Whole-larva proteome of Drosophila melanogaster mtDNA mutator, four rescued lines and two controls (1 to 153 of 920)

Whole third instar larvae were analysed from flies homozygous for a proofreading-deficient mitochondrial DNA polymerase (POLγ D263A, encoded by tamas), which accumulate mtDNA mutations and die as larvae. Four rescued lines carry the same mutator plus one defective copy of atg2 (autophagy), dilp1 (an insulin-like peptide), melted (insulin and TOR signalling) or tim14 (a cochaperone of mitochondrial protein import). Controls are a wild-type tamas genomic rescue line and the White Dahomey background strain. In this model, excessive autophagy contributed to the pathology and the autophagy activator rapamycin worsened lethality, contrary to the usual view of inducing autophagy as beneficial in mitochondrial disease.

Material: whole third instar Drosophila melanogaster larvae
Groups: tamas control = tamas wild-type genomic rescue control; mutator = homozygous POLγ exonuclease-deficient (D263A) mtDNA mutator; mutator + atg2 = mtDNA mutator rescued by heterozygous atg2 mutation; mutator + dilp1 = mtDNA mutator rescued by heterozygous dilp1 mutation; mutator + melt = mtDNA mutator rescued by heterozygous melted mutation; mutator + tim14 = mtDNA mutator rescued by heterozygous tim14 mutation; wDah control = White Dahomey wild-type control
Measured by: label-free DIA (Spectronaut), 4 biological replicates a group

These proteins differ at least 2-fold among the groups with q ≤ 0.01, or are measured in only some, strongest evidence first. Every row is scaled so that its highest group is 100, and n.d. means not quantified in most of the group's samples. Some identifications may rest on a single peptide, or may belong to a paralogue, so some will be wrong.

| gene | name | tamas control | mutator | mutator + atg2 | mutator + dilp1 | mutator + melt | mutator + tim14 | wDah control |
| --- | --- | --- | --- | --- | --- | --- | --- | --- |
| Lcp65Af | Cuticle protein DCP7 | 5 | 100 | 75 | 80 | 94 | 54 | 25 |
| CG3591 | Uncharacterized protein | 2 | 75 | 22 | 56 | 100 | 74 | 3 |
| Dmel\CG8160 | RE23041p | 6 | 58 | 56 | 83 | 89 | 100 | 6 |
| Ugt49B1 | UDP-glucuronosyltransferase | 15 | 54 | 81 | 93 | 99 | 100 | 11 |
| Cyp12d1-p | Probable cytochrome P450 12d1 proximal, mitochondrial | 6 | 71 | 89 | 92 | 88 | 76 | 100 |
| Dmel\CG11893 | IP11926p | 7 | 53 | 13 | 18 | 100 | 67 | 4 |
| Spn42De | Serpin 42De, isoform B | 13 | 98 | 55 | 79 | 51 | 100 | 17 |
| GstE8 | Glutathione S transferase E8, isoform A | n.d. | 72 | 55 | 67 | 100 | 85 | 7 |
| Sgs5 | Salivary glue protein Sgs-5 | 70 | 34 | 62 | 15 | 1 | 11 | 100 |
| Dmel\CG14963 | LP21536p | 7 | 100 | 30 | 40 | 10 | 49 | 19 |
| Lst | Limostatin, isoform B | 100 | 14 | 17 | 13 | 13 | 8 | 80 |
| CG1598 | ATPase ASNA1 homolog | 33 | 87 | 89 | 97 | 83 | 100 | 26 |
| BomBc3 | Bomanin bicipital 3, isoform A | 2 | 100 | 8 | 22 | 21 | 88 | 3 |
| Dmel\CG18179 | RE53819p | 6 | 15 | 35 | 85 | 100 | 54 | 4 |
| GH05741 | Carboxylic ester hydrolase | 3 | 100 | 10 | 19 | 12 | 21 | 3 |
| Jon99Fi | Jonah 99Fi | 3 | 42 | 50 | 100 | 37 | 50 | 51 |
| BcDNA:RH70154 | FI09204p | 5 | 87 | 48 | 100 | 57 | 74 | 5 |
| SPH93 | Phenoloxidase-activating factor 2 | 5 | 100 | 37 | 72 | 36 | 65 | 8 |
| Gnmt | Glycine N-methyltransferase | 32 | 21 | 47 | 56 | 100 | 41 | 7 |
| GstE1 | GH14654p | 21 | 36 | 21 | 24 | 26 | 26 | 100 |
| IMPPP |  | 8 | 100 | 17 | 62 | 36 | 65 | 2 |
| mthl3 | Probable G-protein coupled receptor Mth-like 3 | 16 | 100 | 68 | 72 | 76 | 70 | 24 |
| Hsp22 | Heat shock protein 22 | 34 | 100 | 64 | 74 | 57 | 88 | 4 |
| Tsp42Ek | IP01824p | 65 | 23 | 19 | 14 | 17 | 7 | 100 |
| Pxd | Peroxidase | 100 | 22 | 28 | 14 | 8 | 11 | 93 |
| Nepl10 | Neprilysin-like 10 | 100 | 20 | 37 | 26 | 39 | 24 | 77 |
| Dmel\CG13833 | Short-chain dehydrogenase/reductase 3 | 29 | 100 | 41 | 45 | 4 | 87 | 33 |
| Dmel\CG16898 | FI06026p | 72 | n.d. | 100 | 6 | n.d. | n.d. | 93 |
| Dmel\CG9021 | LP05310p | 100 | 56 | 14 | 7 | 16 | 6 | 100 |
| Cyp9b2 | Cytochrome P450 9b2 | 36 | 40 | 74 | 100 | 63 | 88 | 13 |
| Mnr | GH09530p | 66 | 35 | 40 | 27 | 12 | 25 | 100 |
| Dmel\CG2962 | DUF4766 domain-containing protein | 7 | 27 | 23 | 51 | 66 | 100 | 5 |
| Map205 | 205 kDa microtubule-associated protein | 100 | 99 | 12 | 28 | 21 | 29 | 7 |
| Ama | Protein amalgam | 100 | 51 | 18 | 12 | 8 | 17 | 36 |
| Alp10 | alkaline phosphatase | 8 | 97 | 53 | 67 | 100 | 74 | 14 |
| Dmel\CG43402 | MIP12608p | 1 | 100 | 4 | 33 | 9 | 26 | 8 |
| GCR11 | RE15531p | 14 | 10 | 22 | 45 | 29 | 100 | 2 |
| Cht4 | chitinase | 96 | 7 | 15 | 41 | 100 | 52 | 80 |
| CK02422a | Uncharacterized protein, isoform C | 100 | 11 | 9 | 8 | n.d. | 9 | 75 |
| Rdh1 | NADP-retinol dehydrogenase | 12 | 59 | 78 | 100 | 72 | 91 | 24 |
| Dmel\CG6283 | RE56633p | 76 | 11 | 49 | 41 | 100 | 61 | 62 |
| BEST:GH11240 | Bifunctional purine biosynthesis protein ATIC | 100 | 49 | 32 | 21 | 20 | 21 | 77 |
| Mpc2b | Mitochondrial pyruvate carrier | 25 | 34 | 67 | 92 | 100 | 82 | 12 |
| Dmel\CG15533 | Sphingomyelin phosphodiesterase | 49 | 9 | 32 | 50 | 100 | 65 | 49 |
| Jon99Cii/Jon99Ciii | Serine protease 1 | 15 | 34 | 35 | 100 | 68 | 65 | 26 |
| Dmel\CG14292 | CG14292-PA | 9 | 52 | 100 | 58 | 60 | 30 | 19 |
| ND-15 | GH23780p | 100 | 26 | 37 | 38 | 49 | 44 | 86 |
| betaTry | Trypsin beta | 10 | 51 | 54 | 87 | 100 | 78 | 26 |
| tobi | RE74917p | 98 | 17 | 29 | 35 | 39 | 62 | 100 |
| ND-B16.6 | NADH dehydrogenase [ubiquinone] 1 alpha subcomplex subunit 13 | 100 | 32 | 24 | 32 | 46 | 37 | 74 |
| ND-24 | NADH dehydrogenase (Ubiquinone) 24 kDa subunit, isoform A | 100 | 34 | 36 | 43 | 55 | 51 | 92 |
| Mal-A5 | alpha-glucosidase | 73 | 55 | 50 | 43 | 19 | 37 | 100 |
| PPO3 | Phenoloxidase 3 | 91 | 5 | 100 | n.d. | n.d. | n.d. | n.d. |
| CREG | Cellular repressor of E1A-stimulated genes, isoform A | 100 | 77 | 45 | 27 | 14 | 29 | 78 |
| Dmel\CG8665 | 10-formyltetrahydrofolate dehydrogenase | 90 | 42 | 30 | 27 | 17 | 33 | 100 |
| Jon65Aii | Jonah 65Aii | 12 | 57 | 76 | 100 | 88 | 66 | 28 |
| hll | Long-chain-fatty-acid--CoA ligase heimdall | 100 | 43 | 8 | 6 | 7 | 15 | 53 |
| Acbp6 | Acyl-CoA binding protein 6, isoform A | 21 | 46 | 53 | 100 | 72 | 89 | 61 |
| FASN3 | Fatty acid synthase | 52 | 38 | 30 | 25 | 32 | 29 | 100 |
| Cpr49Ae | Cuticular protein 49Ae | 23 | 64 | 47 | 47 | 100 | 59 | 20 |
| NdufV3 | NADH:ubiquinone oxidoreductase subunit V3 | 100 | 36 | 34 | 40 | 53 | 49 | 89 |
| Dmel\CG9411 | LD45449p | 17 | 65 | 73 | 84 | 80 | 100 | 24 |
| CG33295 | FI01864p | 19 | 100 | 32 | 36 | 18 | 62 | 71 |
| Dmel\CG17660 | GH17801p | 15 | 95 | 100 | 98 | 70 | 60 | 42 |
| Dmel\CG15553 | Proton-coupled folate transporter | 58 | 24 | n.d. | 17 | 23 | 23 | 100 |
| CG7647 | Carboxypeptidase | 79 | 36 | 44 | 30 | 25 | 41 | 100 |
| Cyp6d5 | Probable cytochrome P450 6d5 | 42 | 19 | 44 | 90 | 100 | 71 | 27 |
| Dmel\CG18765 | IP10846p | 29 | 60 | 52 | 100 | 59 | 98 | 10 |
| Dmel\CG11854 | Protein takeout | 83 | 86 | 28 | 9 | 11 | 9 | 100 |
| Dmel\CG43060 | Uncharacterized protein, isoform A | 69 | 10 | n.d. | 9 | n.d. | n.d. | 100 |
| Mal-A3 | Maltase A3 | 52 | 12 | 42 | 57 | 100 | 60 | 70 |
| Dmel\CG16995 | FI16842p1 | 23 | 86 | 82 | 95 | 100 | 96 | 51 |
| Alp1 | alkaline phosphatase | 97 | 51 | 36 | 25 | 21 | 24 | 100 |
| TwdlF | LD19715p | 10 | 23 | 29 | 52 | 38 | 100 | 6 |
| Dmel\CG13962 | Uncharacterized protein, isoform A | 100 | 24 | 40 | 32 | 43 | 29 | 98 |
| br | Broad-complex core protein isoforms 1/2/3/4/5 | 100 | 52 | 51 | 33 | 21 | 27 | 90 |
| Mal-A4 | alpha-glucosidase | 34 | 11 | 44 | 60 | 100 | 76 | 34 |
| ND-18 | NADH dehydrogenase [ubiquinone] iron-sulfur protein 4, mitochondrial | 100 | 35 | 42 | 45 | 55 | 51 | 97 |
| Prp16 | RNA helicase | 100 | 78 | 62 | 83 | 95 | 84 | 6 |
| Dmel\CG34268 | GEO02688p1 | 8 | 17 | 24 | 31 | 100 | 71 | 15 |
| Cyp313a3 | Probable cytochrome P450 313a3 | 9 | 100 | 69 | 62 | 23 | 91 | 25 |
| betaGlu | Beta-glucuronidase | 69 | 100 | 9 | 47 | 37 | 52 | 35 |
| yellow-f | L-dopachrome tautomerase yellow-f | 82 | 100 | 20 | 27 | 13 | 31 | 95 |
| Muc11A | Mucin 11A | 21 | 100 | 66 | 63 | 25 | 74 | 41 |
| BcDNA:RE41194 | GEO07745p1 | 22 | 100 | 45 | 89 | 45 | 75 | 11 |
| yellow-c | Protein yellow | 42 | 100 | 52 | 78 | 67 | 82 | 27 |
| yellow-d2 | RH49821p | 100 | 54 | 37 | 24 | 15 | 23 | 85 |
| NimC1 | Nimrod C1, isoform A | 21 | 100 | 41 | 51 | 33 | 44 | 18 |
| CG15407 | FI02831p | 15 | 58 | 74 | 100 | 73 | 93 | 42 |
| NdufA3 | NADH dehydrogenase [ubiquinone] 1 alpha subcomplex subunit 3 | 100 | 32 | 33 | 32 | 56 | 47 | 93 |
| Mct1 | EG:103B4.3 protein | 100 | 50 | 40 | 19 | 28 | 23 | 82 |
| Cpr47Eb | Cuticular protein 47Eb | 18 | 100 | 52 | 63 | 43 | 78 | 27 |
| GstE6 | Glutathione S transferase E6 | 26 | 59 | 59 | 65 | 100 | 63 | 44 |
| l(2)03659 | Probable multidrug resistance-associated protein lethal(2)03659 | 37 | 56 | 81 | 92 | 80 | 100 | 20 |
| Dmel\CG14418 | Uncharacterized protein, isoform B | 4 | 18 | 22 | 29 | 100 | 44 | n.d. |
| anon-WO0118547.264 | RH14937p | 11 | 36 | 51 | 69 | 100 | 100 | 20 |
| GNBP-like3 | GNBP-like 3 | 23 | 65 | 13 | 36 | 15 | 100 | 11 |
| AttC | Attacin-C | 14 | 69 | 52 | 84 | 22 | 100 | 35 |
| CG14105 | Tetratricopeptide repeat protein 36 homolog | 32 | 26 | 35 | 57 | 100 | 40 | 17 |
| ND-B17.2 | NADH dehydrogenase [ubiquinone] 1 alpha subcomplex subunit 12 | 100 | 32 | 33 | 39 | 57 | 45 | 89 |
| Dmel\CG32564 | LD43171p | 14 | 100 | 35 | 32 | 40 | 68 | 25 |
| ND-39 | NADH dehydrogenase [ubiquinone] 1 alpha subcomplex subunit 9, mitochondrial | 100 | 34 | 40 | 46 | 50 | 45 | 98 |
| ND-B14.5A | NADH dehydrogenase [ubiquinone] 1 alpha subcomplex subunit 7 | 95 | 31 | 27 | 33 | 51 | 43 | 100 |
| Dmel\CG18327 | Uncharacterized protein, isoform A | 29 | 63 | 87 | 89 | 75 | 100 | 24 |
| Dmel\CG3071 | U3 small nucleolar RNA-associated protein 15 homolog | 88 | 79 | 9 | 32 | 100 | 31 | 43 |
| Dmel\CG14419 | RH61722p | 33 | 58 | 68 | 100 | 99 | 58 | 20 |
| Dgat2 | Acyltransferase | 19 | 33 | 60 | 58 | 100 | 75 | 32 |
| Cln3 | Battenin | 19 | 27 | 40 | 56 | 100 | 47 | 9 |
| trio | Trio, isoform A | 44 | 100 | 8 | 58 | 51 | 80 | 42 |
| Gbp1 | GEO12066p1 | 61 | 100 | 24 | 26 | 13 | 19 | 63 |
| CG8745 | Alanine--glyoxylate aminotransferase 2-like | 78 | 24 | 30 | 20 | 24 | 27 | 100 |
| TwdlQ | RT03535p | 26 | 36 | 39 | 48 | 44 | 100 | 14 |
| Srg2 | GH19118p | n.d. | 43 | 31 | 82 | 81 | 100 | 20 |
| ND-42 | NADH dehydrogenase [ubiquinone] 1 alpha subcomplex subunit 10, mitochondrial | 100 | 38 | 45 | 50 | 58 | 57 | 96 |
| EG:BACR7A4.14 | EG:BACR7A4.14 protein | 35 | 29 | 42 | 42 | 100 | 49 | 21 |
| ND-B17 | GM23292p | 100 | 43 | 42 | 43 | 58 | 54 | 97 |
| Dmel\CG1441 | Fatty acyl-CoA reductase | 78 | 18 | 33 | 39 | 100 | 34 | 33 |
| TwdlG | RE68367p | 12 | 37 | 30 | 79 | 55 | 100 | 8 |
| Dmel\CG7322 | RH57257p | 100 | 37 | 53 | 46 | 63 | 43 | 92 |
| Spn42Dd | Serine protease inhibitor 42Dd | 36 | 100 | 43 | 40 | 20 | 43 | 42 |
| Dmel\CG14500 | FI01427p | 42 | 13 | 25 | 41 | 100 | 39 | n.d. |
| Dmel\CG6330 | GH09623p | 43 | 29 | 41 | 51 | 100 | 39 | 24 |
| Alp5 | Alkaline phosphatase | 16 | 24 | 46 | 66 | 100 | 55 | 37 |
| Dmel\CG10184 | LD34157p | 56 | 25 | 77 | 75 | 100 | 55 | 58 |
| ND-51 | NADH dehydrogenase [ubiquinone] flavoprotein 1, mitochondrial | 100 | 33 | 38 | 45 | 48 | 52 | 90 |
| CT41336 | Uncharacterized protein, isoform B | 58 | 48 | 40 | 29 | 16 | 38 | 100 |
| anon-WO0140519.112 | Peptidase S1 domain-containing protein | 100 | 16 | 26 | 20 | 21 | 20 | 65 |
| Elp2 | Elongator complex protein 2 | 36 | 100 | 80 | 86 | 96 | 82 | 42 |
| CG8654-RA | GH28654p | 30 | 99 | 98 | 95 | 57 | 100 | 50 |
| BG:DS00941.11 | GH07914p | 64 | 39 | 40 | 42 | 41 | 34 | 100 |
| Dmel\CG3397 | GH17980p | 8 | 62 | 100 | 78 | 12 | 54 | 62 |
| ND-ASHI | NADH dehydrogenase [ubiquinone] 1 beta subcomplex subunit 8, mitochondrial | 100 | 35 | 41 | 48 | 51 | 54 | 85 |
| GNBP2 | Gram-negative bacteria-binding protein 2 | 100 | 43 | 53 | 37 | 10 | 46 | 93 |
| ND-30 | NADH dehydrogenase [ubiquinone] iron-sulfur protein 3, mitochondrial | 100 | 34 | 41 | 48 | 52 | 52 | 84 |
| Damm | Daydream | 29 | 90 | 51 | 92 | 31 | 100 | 69 |
| Dmel\CG6295 | RE23868p | 62 | n.d. | 9 | 12 | 100 | 70 | 45 |
| Dmel\CG7460 | Uncharacterized protein, isoform B | 52 | 24 | 47 | 60 | 100 | 47 | 44 |
| LManIV | Alpha-mannosidase | 27 | 28 | 75 | 100 | 83 | 77 | 24 |
| Dmel\CG7724 | GH25466p | 49 | 19 | 48 | 51 | 100 | 33 | 16 |
| Tsp | GH27479p | 24 | 100 | 78 | 54 | 50 | 82 | 33 |
| Gls | glutaminase | 36 | 100 | 83 | 82 | 78 | 78 | 42 |
| Dmel\CG16965 | MIP16835p1 | 15 | 72 | 48 | 100 | 53 | 87 | 40 |
| Cpr49Ac | Cuticular protein 49Ac, isoform C | 95 | 68 | 26 | 18 | 12 | 13 | 100 |
| lincRNA.S5087 | Uncharacterized protein, isoform A | 93 | 55 | 32 | 34 | 15 | 22 | 100 |
| Hibadh | 3-hydroxyisobutyrate dehydrogenase, mitochondrial | 37 | 59 | 78 | 86 | 100 | 80 | 45 |
| Prat2 | Amidophosphoribosyltransferase | 98 | 59 | 41 | 34 | 21 | 31 | 100 |
| w | Protein white | 7 | n.d. | 12 | 100 | 11 | n.d. | n.d. |
| Arc1 | Activity-regulated cytoskeleton associated protein 1 | 37 | 90 | 76 | 100 | 90 | 93 | 36 |
| lncRNA:CR45045 | Uncharacterized protein | 25 | n.d. | 6 | 6 | n.d. | 8 | 100 |
| Dmel\CG31789 | LP09219p | 27 | 55 | 60 | 100 | 45 | 83 | 26 |
| Dmel\CG13659 | IP11858p | 70 | 46 | 73 | 100 | 97 | 94 | 25 |
| ND-B22 | NADH dehydrogenase [ubiquinone] 1 beta subcomplex subunit 9 | 100 | 40 | 34 | 42 | 59 | 52 | 84 |
| Alp6 | Alkaline phosphatase | 20 | 28 | 52 | 73 | 100 | 58 | 37 |

Limostatin and Peroxidase are highest in the two controls and lower in every mutator-derived line. Ugt49B1 is low in both controls and raised in the mutator and rescued lines, and GstE8 follows the same pattern where measured: it is low in White Dahomey and was not detected in the tamas control. Cyp12d1-p is low in the tamas control but high in White Dahomey and the mutator lines; this gene varies in copy number between fly strains, so part of its pattern may reflect genetic background. The salivary glue protein Sgs5 ranges widely, from 1 in the melted-rescued line to 100 in White Dahomey, and glue proteins track how far larvae had progressed towards pupariation when collected.